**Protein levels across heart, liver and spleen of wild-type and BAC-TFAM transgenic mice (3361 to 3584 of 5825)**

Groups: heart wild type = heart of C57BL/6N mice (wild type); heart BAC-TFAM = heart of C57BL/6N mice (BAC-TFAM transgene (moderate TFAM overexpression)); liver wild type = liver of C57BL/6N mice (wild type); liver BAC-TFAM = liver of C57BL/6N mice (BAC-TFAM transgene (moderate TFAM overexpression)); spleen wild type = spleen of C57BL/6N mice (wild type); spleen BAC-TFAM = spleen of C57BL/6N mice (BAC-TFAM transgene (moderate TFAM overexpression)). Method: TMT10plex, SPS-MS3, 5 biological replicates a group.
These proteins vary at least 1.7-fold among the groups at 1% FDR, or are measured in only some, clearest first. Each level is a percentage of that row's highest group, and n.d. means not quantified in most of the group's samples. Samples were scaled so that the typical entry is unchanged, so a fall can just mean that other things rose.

gene	name	heart wild type	heart BAC-TFAM	liver wild type	liver BAC-TFAM	spleen wild type	spleen BAC-TFAM
Q9CRC3	UPF0235 protein C15orf40 homolog	92	100	61	52	30	29
Usp24	Ubiquitin carboxyl-terminal hydrolase 24	50	55	100	96	18	22
Mrpl57	Large ribosomal subunit protein mL63	95	100	73	59	26	26
Srsf10	Serine/arginine-rich splicing factor 10	30	34	56	52	100	100
Stk3	Serine/threonine-protein kinase 3	29	31	97	94	100	100
Gucy1a1	Guanylate cyclase soluble subunit alpha-1	98	95	23	30	94	100
Cert1	Ceramide transfer protein	31	35	76	100	24	24
Ubtf	Nucleolar transcription factor 1	28	25	41	43	96	100
Tomm6	Mitochondrial import receptor subunit TOM6 homolog	100	78	31	31	17	17
Txlng	Gamma-taxilin	33	35	100	88	40	41
Sae1	SUMO-activating enzyme subunit 1	37	37	33	34	100	88
F11r	Junctional adhesion molecule A	51	52	100	98	22	24
Vdac2	Non-selective voltage-gated ion channel VDAC2	90	100	42	46	26	27
Tom1	Target of Myb1 membrane trafficking protein	100	90	26	26	26	26
Polb	DNA polymerase beta	39	32	25	24	100	97
Pram1	PML-RARA-regulated adapter molecule 1	n.d.	n.d.	20	19	100	96
Ctbp1	C-terminal-binding protein 1	52	44	18	18	100	75
Rock2	Rho-associated protein kinase 2	100	99	35	33	79	79
Polr3f	DNA-directed RNA polymerase III subunit RPC6	n.d.	n.d.	20	18	100	96
Ppp6r2	Serine/threonine-protein phosphatase 6 regulatory subunit 2	100	99	47	46	15	16
Ncor2	Nuclear receptor corepressor 2	26	26	38	37	99	100
Plekhg3	Pleckstrin homology domain-containing family G member 3	n.d.	n.d.	100	97	25	27
Cybc1	Cytochrome b-245 chaperone 1	20	21	n.d.	n.d.	87	100
Helz2	3'-5' exoribonuclease HELZ2	n.d.	n.d.	96	100	21	22
Cop1	E3 ubiquitin-protein ligase COP1	n.d.	n.d.	96	100	12	11
Shq1	Protein SHQ1 homolog	28	29	94	100	99	92
Ldha	L-lactate dehydrogenase A chain	100	95	54	66	23	22
Mrpl44	Large ribosomal subunit protein mL44	98	100	88	89	33	34
Trmt1	tRNA (guanine(26)-N(2))-dimethyltransferase	28	25	100	89	63	73
Gale	UDP-glucose 4-epimerase	n.d.	n.d.	100	93	16	17
Maco1	Macoilin	13	12	96	100	24	23
Paf1	RNA polymerase II-associated factor 1 homolog	33	34	79	78	100	97
Hdac2	Histone deacetylase 2	n.d.	n.d.	11	13	70	100
Cars1	Cysteine--tRNA ligase, cytoplasmic	30	36	100	98	30	28
Lama3	Laminin subunit alpha-3	27	28	n.d.	n.d.	100	91
Trim28	Transcription intermediary factor 1-beta	27	27	44	40	98	100
Fhit	Bis(5'-adenosyl)-triphosphatase	28	32	100	94	27	27
Ctu2	Cytoplasmic tRNA 2-thiolation protein 2	32	31	40	39	100	96
Nfix	Nuclear factor 1 X-type	100	65	55	51	14	17
St13	Hsc70-interacting protein	98	100	63	66	35	30
Eef1a1	Elongation factor 1-alpha 1	91	100	98	95	31	28
Cdkn2aipnl	CDKN2AIP N-terminal-like protein	n.d.	n.d.	22	25	100	100
Nadsyn1	Glutamine-dependent NAD(+) synthetase	n.d.	n.d.	80	100	12	18
Tmpo	Lamina-associated polypeptide 2, isoforms alpha/zeta	85	73	22	22	100	93
Hp1bp3	Heterochromatin protein 1-binding protein 3	45	42	28	30	94	100
Slc30a1	Proton-coupled zinc antiporter SLC30A1	n.d.	n.d.	14	14	100	91
Cbx3	Chromobox protein homolog 3	48	48	34	35	100	98
Rsrc1	Serine/Arginine-related protein 53	21	24	100	97	38	41
Mob4	MOB-like protein phocein	27	20	23	21	100	99
Serf2	Small EDRK-rich factor 2	100	91	21	18	99	78
Daxx	Death domain-associated protein 6	n.d.	n.d.	18	15	100	100
Mvd	Diphosphomevalonate decarboxylase	8	12	74	100	13	14
Nup210	Nuclear pore membrane glycoprotein 210	n.d.	n.d.	21	27	88	100
Ppic	Peptidyl-prolyl cis-trans isomerase C	94	100	21	21	33	34
Naga	Alpha-N-acetylgalactosaminidase	20	23	100	93	81	72
Pxk	PX domain-containing protein kinase-like protein	72	84	29	32	91	100
Rnmt	mRNA cap guanine-N(7) methyltransferase	31	31	37	36	100	100
Kif2a	Kinesin-like protein KIF2A	73	74	31	33	100	93
Zpr1	Zinc finger protein ZPR1	33	35	74	72	97	100
Dnph1	5-hydroxymethyl-dUMP N-hydrolase	n.d.	n.d.	92	100	24	24
Map2k4	Dual specificity mitogen-activated protein kinase kinase 4	100	85	41	36	23	24
Dpp3	Dipeptidyl peptidase 3	19	24	91	90	100	90
Commd3	COMM domain-containing protein 3	96	100	77	81	27	27
Araf	Serine/threonine-protein kinase A-Raf	30	33	98	100	52	52
Dpm1	Dolichol-phosphate mannosyltransferase subunit 1	18	23	100	94	59	82
Tcf20	Transcription factor 20	n.d.	n.d.	23	20	97	100
Aldh3a2	Aldehyde dehydrogenase family 3 member A2	16	18	76	100	10	13
Sash1	SAM and SH3 domain-containing protein 1	30	23	43	47	96	100
Coa6	Cytochrome c oxidase assembly factor 6 homolog	100	94	76	63	23	21
Taok2	Serine/threonine-protein kinase TAO2	99	91	27	26	97	100
Hps1	BLOC-3 complex member HPS1	n.d.	n.d.	19	21	100	90
Mier1	Mesoderm induction early response protein 1	n.d.	n.d.	18	21	100	94
Wdr20	WD repeat-containing protein 20	33	43	100	88	25	22
Rai1	Retinoic acid-induced protein 1	21	20	n.d.	n.d.	99	100
A430005L14Rik	UPF0688 protein C1orf174 homolog	23	23	88	100	62	60
Pinx1	PIN2/TERF1-interacting telomerase inhibitor 1	42	38	20	16	100	77
Slc25a24	Mitochondrial adenyl nucleotide antiporter SLC25A24	52	63	25	24	93	100
Fadd	FAS-associated death domain protein	97	100	68	68	31	29
Supt20h	Transcription factor SPT20 homolog	n.d.	n.d.	20	20	93	100
Pdia4	Protein disulfide-isomerase A4	34	34	100	88	85	80
Dapk2	Death-associated protein kinase 2	n.d.	n.d.	14	18	100	76
Pald1	Paladin	64	71	24	29	85	100
Fgd6	FYVE, RhoGEF and PH domain-containing protein 6	n.d.	n.d.	100	98	25	30
Stat6	Signal transducer and transcription activator 6	30	36	32	32	96	100
Cnot1	CCR4-NOT transcription complex subunit 1	27	29	57	67	100	97
Rgs12	Regulator of G-protein signaling 12	23	21	22	19	100	97
Lrba	Lipopolysaccharide-responsive and beige-like anchor protein	54	66	90	100	25	29
Nars1	Asparagine--tRNA ligase, cytoplasmic	18	26	93	100	43	51
Xpo1	Exportin-1	21	22	29	31	100	98
Ubqln4	Ubiquilin-4	94	100	30	30	27	27
Nup35	Nucleoporin NUP35	27	21	66	60	100	98
Nhlrc3	NHL repeat-containing protein 3	20	23	100	89	44	42
Nedd4l	E3 ubiquitin-protein ligase NEDD4-like	95	100	50	45	36	38
Irgm2	Immunity-related GTPase family M protein 2	n.d.	n.d.	100	98	8	8
Oxa1l	Mitochondrial inner membrane protein OXA1L	31	37	100	83	20	20
Tpcn1	Two pore calcium channel protein 1	n.d.	n.d.	100	93	20	22
Akt1	RAC-alpha serine/threonine-protein kinase	79	100	21	24	57	58
Rbp4	Retinol-binding protein 4	100	89	78	70	17	17
Tpst2	Protein-tyrosine sulfotransferase 2	n.d.	n.d.	31	26	99	100
Bud31	Protein BUD31 homolog	17	17	24	23	97	100
Incenp	Inner centromere protein	86	69	23	10	100	62
Man2c1	Alpha-mannosidase 2C1	19	27	83	100	54	57
Arhgap18	Rho GTPase-activating protein 18	78	71	28	27	100	95
Trap1	Heat shock protein 75 kDa, mitochondrial	76	100	44	47	25	25
Sec63	Translocation protein SEC63 homolog	25	34	100	97	17	16
Sun1	SUN domain-containing protein 1	87	100	17	22	32	44
Tpd52	Tumor protein D52	24	23	23	22	100	78
Cdc5l	Cell division cycle 5-like protein	32	35	68	63	96	100
Tubg1/Tubg2	Tubulin gamma-1 chain	24	27	33	32	100	89
Ncstn	Nicastrin	30	29	100	97	61	57
Spty2d1	Protein SPT2 homolog	n.d.	n.d.	29	25	100	96
Pcyox1	Prenylcysteine oxidase 1	40	44	100	93	36	34
Tm9sf2	Transmembrane 9 superfamily member 2	97	100	65	67	13	15
Ahsa2	Activator of 90 kDa heat shock protein ATPase homolog 2	68	100	75	75	23	22
Znf385a	Zinc finger protein 385A	25	25	67	70	100	91
Spta1	Spectrin alpha chain, erythrocytic 1	86	100	16	28	59	61
Grb2	Growth factor receptor-bound protein 2	54	65	28	26	100	97
Aars1	Alanine--tRNA ligase, cytoplasmic	35	31	100	97	33	33
Mrpl48	Large ribosomal subunit protein mL48	86	100	37	40	19	25
Apoc2	Apolipoprotein C-II	53	54	100	65	15	15
Gapdh	Glyceraldehyde-3-phosphate dehydrogenase	100	86	30	27	35	36
Acyp1	Acylphosphatase-1	94	100	47	46	29	29
Rnf220	E3 ubiquitin-protein ligase Rnf220	n.d.	n.d.	21	21	100	92
Gatc	Glutamyl-tRNA(Gln) amidotransferase subunit C, mitochondrial	100	94	44	36	30	28
Snx29	Sorting nexin-29	n.d.	n.d.	30	24	92	100
Pdap1	28 kDa heat- and acid-stable phosphoprotein	100	94	68	63	34	29
Ak2	Adenylate kinase 2, mitochondrial	93	100	82	77	29	28
Sri	Sorcin	81	85	39	41	100	95
Pom121	Nuclear envelope pore membrane protein POM 121	29	24	35	33	100	91
Itpkb	Kinase	70	65	20	23	96	100
Serpina1b	Alpha-1-antitrypsin 1-2	79	100	32	24	11	12
Polr2c	DNA-directed RNA polymerase II subunit RPB3	28	27	26	29	93	100
Vars1	Valine--tRNA ligase	22	24	100	94	57	64
Dut	Deoxyuridine 5'-triphosphate nucleotidohydrolase	100	88	17	17	48	40
Nek9	Serine/threonine-protein kinase Nek9	100	94	27	28	67	72
Mad1l1	Mitotic spindle assembly checkpoint protein MAD1	37	38	54	53	99	100
Tnip1	TNFAIP3-interacting protein 1	51	57	24	24	98	100
Nudt5	ADP-sugar pyrophosphatase	33	33	100	97	42	39
Ppa1	Inorganic pyrophosphatase	32	31	100	96	25	25
Lsm4	U6 snRNA-associated Sm-like protein LSm4	89	83	29	29	100	96
Itga2b	Integrin alpha-IIb	13	26	n.d.	n.d.	98	100
Pdzd11	PDZ domain-containing protein 11	17	17	100	87	27	34
Shmt2	Serine hydroxymethyltransferase, mitochondrial	57	58	100	96	31	31
Ramac	RNA guanine-N7 methyltransferase activating subunit	91	100	71	69	25	30
Prpf31	U4/U6 small nuclear ribonucleoprotein Prp31	24	22	43	45	98	100
Aimp2	Aminoacyl tRNA synthase complex-interacting multifunctional protein 2	100	85	64	69	27	25
Erg	Transcriptional regulator ERG	11	17	n.d.	n.d.	95	100
Srcap	Snf2-related CREBBP activator protein	n.d.	n.d.	25	27	91	100
Syne2	Nesprin-2	48	49	34	38	93	100
Gnaq	Guanine nucleotide-binding protein G(q) subunit alpha	22	21	30	33	87	100
Cpsf3	Cleavage and polyadenylation specificity factor subunit 3	35	43	30	34	93	100
Pomp	Proteasome maturation protein	43	48	100	88	19	21
Smap2	Stromal membrane-associated protein 2	30	28	100	95	90	90
Apoc4	Apolipoprotein C-IV	96	100	73	59	19	20
Eif4e	Eukaryotic translation initiation factor 4E	88	100	37	31	30	27
Smpd1	Sphingomyelin phosphodiesterase	21	21	100	96	n.d.	n.d.
Nolc1	Nucleolar and coiled-body phosphoprotein 1	19	14	56	45	100	82
Ssb	Lupus La protein homolog	79	82	36	38	87	100
Scamp1	Secretory carrier-associated membrane protein 1	91	100	75	75	19	21
Wdr18	WD repeat-containing protein 18	29	26	22	24	86	100
Pwp1	Periodic tryptophan protein 1 homolog	19	14	29	31	88	100
Mrpl43	Large ribosomal subunit protein mL43	100	96	55	48	32	28
Carm1	Histone-arginine methyltransferase CARM1	30	36	43	46	100	100
Mtif3	Translation initiation factor IF-3, mitochondrial	99	100	57	46	24	26
Rimoc1	RAB7A-interacting MON1-CCZ1 complex subunit 1	89	100	35	38	31	28
Trim65	E3 ubiquitin-protein ligase TRIM65	29	19	47	50	100	98
Ago2	Protein argonaute-2	31	31	21	28	100	97
Tceal3/Tceal5	Transcription elongation factor A protein-like 3	19	15	n.d.	n.d.	89	100
Grcc10	Protein C10	38	38	24	26	100	95
Smarcc2	SWI/SNF complex subunit SMARCC2	28	29	52	52	100	99
Fez2	Fasciculation and elongation protein zeta-2	100	82	39	35	31	33
Wwox	WW domain-containing oxidoreductase	100	96	67	64	29	30
Caskin2	Caskin-2	100	98	26	25	75	98
Znf326	DBIRD complex subunit ZNF326	29	30	99	100	74	69
Tbc1d2b	TBC1 domain family member 2B	n.d.	n.d.	23	28	100	93
Phpt1	14 kDa phosphohistidine phosphatase	100	96	38	39	18	21
F5	Coagulation factor V	26	25	43	42	100	100
Sumf1	Formylglycine-generating enzyme	n.d.	n.d.	100	97	32	29
Synrg	Synergin gamma	33	36	80	75	97	100
Cdc40	Pre-mRNA-processing factor 17	n.d.	n.d.	24	24	100	94
Pfdn5	Prefoldin subunit 5	100	89	35	34	39	36
Phkg1	Phosphorylase b kinase gamma catalytic chain, skeletal muscle/heart isoform	100	100	20	18	n.d.	n.d.
Pla2g4c	Cytosolic phospholipase A2 gamma	n.d.	n.d.	5	n.d.	92	100
Ighg3	Ig gamma-3 chain C region	55	100	45	66	11	19
Arrb1	Beta-arrestin-1	28	30	34	39	99	100
Kif15	Kinesin-like protein KIF15	n.d.	n.d.	18	15	79	100
Eif3c	Eukaryotic translation initiation factor 3 subunit C	77	84	100	95	37	38
Rpl37	Large ribosomal subunit protein eL37	100	71	13	7	56	63
Ano10	Anoctamin-10	23	23	n.d.	n.d.	90	100
Ethe1	Persulfide dioxygenase ETHE1, mitochondrial	100	98	59	56	29	30
Sbds	Ribosome maturation protein SBDS	85	100	69	64	24	30
Prpf3	U4/U6 small nuclear ribonucleoprotein Prp3	28	25	41	39	100	100
Znf22	Zinc finger protein 22	65	53	19	20	100	93
Smu1	WD40 repeat-containing protein SMU1	23	25	33	38	100	94
Arpc4	Actin-related protein 2/3 complex subunit 4	71	63	27	25	100	98
Cep43	Centrosomal protein 43	n.d.	n.d.	24	19	88	100
Gnb1	Guanine nucleotide-binding protein G(I)/G(S)/G(T) subunit beta-1	100	87	38	39	30	32
Pin1	Peptidyl-prolyl cis-trans isomerase NIMA-interacting 1	100	86	30	27	22	25
Cdc34	Ubiquitin-conjugating enzyme E2 R1	100	93	38	43	38	32
Hfe	Hereditary hemochromatosis protein homolog	n.d.	n.d.	24	23	100	100
Dtd1	D-aminoacyl-tRNA deacylase 1	100	98	28	29	63	66
Slc44a2	Choline transporter-like protein 2	65	72	14	22	99	100
Ulk3	Serine/threonine-protein kinase ULK3	86	100	24	24	n.d.	n.d.
Pvr	Poliovirus receptor	100	95	24	23	48	44
Tbl2	Transducin beta-like protein 2	43	40	100	95	27	26
N4bp2l1	NEDD4-binding protein 2-like 1	n.d.	n.d.	22	22	100	88
Crip1	Cysteine-rich protein 1	59	68	18	22	100	95
Cwc22	Pre-mRNA-splicing factor CWC22 homolog	55	53	14	14	99	100
Hspd1	60 kDa heat shock protein, mitochondrial	100	100	83	71	31	28
Apoa4	Apolipoprotein A-IV	100	94	32	27	26	24
Zfr	Zinc finger RNA-binding protein	33	32	72	69	96	100
Nkrf	NF-kappa-B-repressing factor	n.d.	n.d.	31	30	96	100
Rbm12b2/Rbm12b1	RNA-binding protein 12B-B	31	29	35	34	98	100
Nop10	H/ACA ribonucleoprotein complex subunit 3	41	31	23	20	100	92
Epm2aip1	EPM2A-interacting protein 1	43	45	100	88	n.d.	n.d.
Dcaf5	DDB1- and CUL4-associated factor 5	43	45	34	30	97	100
Arb2a	Cotranscriptional regulator ARB2A	n.d.	n.d.	29	35	100	99
Angptl3	Angiopoietin-related protein 3	n.d.	n.d.	79	100	25	29
R3hdm2	R3H domain-containing protein 2	69	77	100	100	34	28
Tmsb15l	Thymosin beta 15b like	18	9	42	39	90	100
Ctss	Cathepsin S	n.d.	n.d.	16	21	76	100
Zfyve16	Zinc finger FYVE domain-containing protein 16	16	15	95	100	55	38
Ywhaz	14-3-3 protein zeta/delta	87	100	41	40	29	28
Eif4g1	Eukaryotic translation initiation factor 4 gamma 1	37	41	100	92	40	41